Title: Cell surface proteome of human HF-TERT fibroblasts infected with HCMV Merlin lacking UL148, UL148D or both, with ADAM17 blockade

Telomerase-immortalised human foreskin fibroblasts (HF-TERT) were infected for 72 h with the human cytomegalovirus strain Merlin or with mutants lacking the viral genes UL148, UL148D or both. One set of double-mutant infections was also treated with D1(A12), a blocking antibody against the sheddase ADAM17. UL148 and UL148D retain ADAM17 inside the cell, which keeps it off the surface, so its cleavage substrates are not shed. Surface glycoproteins were captured by periodate–aminooxy-biotin labelling and streptavidin enrichment, then quantified with TMT.

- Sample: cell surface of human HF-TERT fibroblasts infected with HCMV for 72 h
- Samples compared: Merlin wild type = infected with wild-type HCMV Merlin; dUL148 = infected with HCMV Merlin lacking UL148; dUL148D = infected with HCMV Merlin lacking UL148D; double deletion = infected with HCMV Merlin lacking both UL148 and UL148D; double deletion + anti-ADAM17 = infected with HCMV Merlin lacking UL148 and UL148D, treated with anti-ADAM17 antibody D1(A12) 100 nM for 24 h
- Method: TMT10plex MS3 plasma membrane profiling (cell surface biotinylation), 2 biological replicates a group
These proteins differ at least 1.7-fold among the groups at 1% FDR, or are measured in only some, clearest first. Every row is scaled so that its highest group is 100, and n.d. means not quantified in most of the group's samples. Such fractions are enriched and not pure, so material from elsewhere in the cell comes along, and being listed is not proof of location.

gene	protein	organism	Merlin wild type	dUL148	dUL148D	double deletion	double deletion + anti-ADAM17
UL148	Membrane protein UL148	Human cytomegalovirus	100	4	73	7	5
NRG1	Pro-neuregulin-1, membrane-bound isoform	Homo sapiens	100	45	32	14	74
TNFRSF1B	Tumor necrosis factor receptor superfamily member 1B	Homo sapiens	100	44	46	15	68
UL33	G-protein coupled receptor homolog UL33	Human cytomegalovirus	100	26	73	28	26
CD58	Lymphocyte function-associated antigen 3	Homo sapiens	24	93	28	100	89
JAG1	Protein jagged-1	Homo sapiens	100	68	47	22	64
SLC6A8	Sodium- and chloride-dependent creatine transporter 1	Homo sapiens	31	100	30	91	92
ADM	Pro-adrenomedullin	Homo sapiens	29	71	32	68	100
NEO1	Neogenin	Homo sapiens	100	81	55	31	90
ATRX	Transcriptional regulator ATRX	Homo sapiens	100	30	63	34	29
UL8	Membrane glycoprotein UL8	Human cytomegalovirus	100	81	53	23	80
ADAM17	Disintegrin and metalloproteinase domain-containing protein 17	Homo sapiens	30	59	39	100	35
CANX	Calnexin	Homo sapiens	37	73	42	93	100
LRRC8E	Volume-regulated anion channel subunit LRRC8E	Homo sapiens	38	100	37	97	100
PROCR	Endothelial protein C receptor	Homo sapiens	100	77	58	29	71
UL7	CEACAM1-like protein UL7	Human cytomegalovirus	100	90	57	29	99
CACHD1	VWFA and cache domain-containing protein 1	Homo sapiens	100	70	69	32	67
NECTIN1	Nectin-1	Homo sapiens	100	79	79	34	72
SEMA4D	Semaphorin-4D	Homo sapiens	100	81	71	35	71
CCDC47	PAT complex subunit CCDC47	Homo sapiens	47	69	41	98	100
UL5	Protein UL5	Human cytomegalovirus	39	74	45	100	93
SIRPA	Tyrosine-protein phosphatase non-receptor type substrate 1	Homo sapiens	100	81	79	36	65
DISP1	Protein dispatched homolog 1	Homo sapiens	45	96	38	89	100
AMIGO2	Amphoterin-induced protein 2	Homo sapiens	100	55	82	39	54
PODXL2	Podocalyxin-like protein 2	Homo sapiens	100	74	68	40	66
VASN	Vasorin	Homo sapiens	100	68	57	36	76
ASPH	Aspartyl/asparaginyl beta-hydroxylase	Homo sapiens	54	72	47	98	100
FAT4	Protocadherin Fat 4	Homo sapiens	100	91	87	38	71
UL132	Envelope glycoprotein UL132	Human cytomegalovirus	47	100	45	85	83
UL1	Glycoprotein UL1	Human cytomegalovirus	100	66	79	42	59
FAM3C	Protein FAM3C	Homo sapiens	47	80	49	100	93
CDIPT	CDP-diacylglycerol--inositol 3-phosphatidyltransferase	Homo sapiens	48	81	48	97	100
ERGIC3	Endoplasmic reticulum-Golgi intermediate compartment protein 3	Homo sapiens	48	77	49	100	99
SRSF11	Serine/arginine-rich splicing factor 11	Homo sapiens	70	59	45	100	93
ICAM5	Intercellular adhesion molecule 5	Homo sapiens	100	95	79	46	75
UL139	Membrane glycoprotein UL139	Human cytomegalovirus	100	44	75	47	43
PTPRG	Receptor-type tyrosine-protein phosphatase gamma	Homo sapiens	100	99	72	45	89
JAG2	Protein jagged-2	Homo sapiens	100	76	64	43	71
ERP44	Endoplasmic reticulum resident protein 44	Homo sapiens	52	75	55	100	97
BPNT2	Golgi-resident adenosine 3',5'-bisphosphate 3'-phosphatase	Homo sapiens	50	83	54	94	100
NUCB2	Nucleobindin-2	Homo sapiens	54	76	52	100	99
MET	Hepatocyte growth factor receptor	Homo sapiens	100	84	85	49	78
RL10	Protein IRL10	Human cytomegalovirus	100	48	82	51	46
SART1	U4/U6.U5 tri-snRNP-associated protein 1	Homo sapiens	68	62	47	93	100
MGAT2	Alpha-1,6-mannosyl-glycoprotein 2-beta-N-acetylglucosaminyltransferase	Homo sapiens	47	76	55	83	100
GNPTAB	N-acetylglucosamine-1-phosphotransferase subunits alpha/beta	Homo sapiens	59	70	51	100	98
UL144	Membrane glycoprotein UL144	Human cytomegalovirus	89	100	87	47	86
SRRM1	Serine/arginine repetitive matrix protein 1	Homo sapiens	66	64	49	90	100
CRELD1	Protein disulfide isomerase CRELD1	Homo sapiens	57	68	50	100	97
SUSD5	Sushi domain-containing protein 5	Homo sapiens	100	75	90	53	54
MIA3	Transport and Golgi organization protein 1 homolog	Homo sapiens	61	73	55	93	100
SERPINE2	Glia-derived nexin	Homo sapiens	82	89	92	100	52
PRPF38B	Pre-mRNA-splicing factor 38B	Homo sapiens	70	65	50	100	100
US27	Envelope glycoprotein US27	Human cytomegalovirus	100	60	94	60	54
EEF1B2	Elongation factor 1-beta	Homo sapiens	86	100	91	49	60
SEL1L	Protein sel-1 homolog 1	Homo sapiens	64	71	52	93	100
ERGIC2	Endoplasmic reticulum-Golgi intermediate compartment protein 2	Homo sapiens	52	74	51	100	89
PRKCSH	Glucosidase 2 subunit beta	Homo sapiens	55	75	56	94	100
DKC1	H/ACA ribonucleoprotein complex subunit DKC1	Homo sapiens	73	65	52	99	100
PRP4K	Serine/threonine-protein kinase PRP4 homolog	Homo sapiens	72	68	52	90	100
GBA1	Lysosomal acid glucosylceramidase	Homo sapiens	67	61	53	85	100
U2AF2	Splicing factor U2AF 65 kDa subunit	Homo sapiens	62	63	56	97	100
NOP58	Nucleolar protein 58	Homo sapiens	69	69	56	96	100

The viral UL148 protein is barely detected in cells infected with either mutant lacking UL148. Surface ADAM17 is highest with the double mutant, and known or candidate substrates follow the opposite pattern, peaking with wild-type virus, falling with the double mutant and partly recovering with D1(A12): TNFR2 (TNFRSF1B), jagged-1, nectin-1, EPCR (PROCR), vasorin and the viral UL8. CD58, by contrast, rises whenever UL148 is missing and is not reversed by the antibody, fitting an ADAM17-independent route.